**Polar metabolites in human SEM leukemia cells with SLC31A1 knockout or control sgRNA, with or without pyruvate and uridine**

SEM cells, a human B-cell acute lymphoblastic leukemia line, carried Cas9 with either an sgRNA against SLC31A1 or an intergenic control guide, and were sorted by flow cytometry on SLC31A1 expression. SLC31A1 (CTR1) is the main cell-surface copper importer, and copper is needed by cytochrome c oxidase (complex IV), so its loss impairs respiration. Respiratory defects starve cells of aspartate and block dihydroorotate dehydrogenase in de novo pyrimidine synthesis. Pyruvate helps regenerate NAD+ and uridine supplies pyrimidines through salvage, so the two together were given for 48 hours to test whether they rescue the knockout.

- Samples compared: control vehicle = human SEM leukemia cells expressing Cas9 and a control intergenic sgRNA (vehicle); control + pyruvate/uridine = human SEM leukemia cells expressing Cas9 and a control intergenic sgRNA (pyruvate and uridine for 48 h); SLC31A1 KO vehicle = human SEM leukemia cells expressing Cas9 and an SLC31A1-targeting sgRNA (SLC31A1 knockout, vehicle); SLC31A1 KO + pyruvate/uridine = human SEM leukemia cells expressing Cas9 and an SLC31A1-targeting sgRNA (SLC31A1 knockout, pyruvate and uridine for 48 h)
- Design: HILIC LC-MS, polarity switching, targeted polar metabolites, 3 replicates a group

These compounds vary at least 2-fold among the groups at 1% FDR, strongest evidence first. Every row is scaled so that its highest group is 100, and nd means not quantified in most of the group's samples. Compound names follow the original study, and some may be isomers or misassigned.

| name | control vehicle | control + pyruvate/uridine | SLC31A1 KO vehicle | SLC31A1 KO + pyruvate/uridine |
| --- | --- | --- | --- | --- |
| Glycerol 3-phosphate | 45 | 8 | 100 | 20 |
| Dihydroorotic acid | 47 | 5 | 100 | 3 |
| IMP | 22 | 11 | 100 | 24 |
| UDP-GlcNAc | 49 | 100 | 28 | 74 |
| DHAP | 48 | 27 | 100 | 59 |
| UDP | 57 | 100 | 40 | 79 |
| Phosphoenolpyruvic acid | 60 | 100 | 25 | 71 |
| Aspartic acid | 100 | 95 | 36 | 76 |
| Glycerophosphocholine | 100 | 85 | 43 | 51 |
| Sarcosine | 44 | 92 | 59 | 100 |
| Alanine | 45 | 92 | 58 | 100 |
| NADH | 76 | 45 | 100 | 57 |

Dihydroorotic acid, glycerol 3-phosphate and IMP peak in untreated knockout cells. With pyruvate and uridine, dihydroorotic acid falls below the control level, and aspartic acid, which is lowest in untreated knockout cells, partly recovers. UDP and UDP-GlcNAc are highest in control cells given pyruvate and uridine, consistent with uridine feeding nucleotide and UDP-sugar pools. The knockout is a sorted, edited cell population made with a single guide, not a clonal line.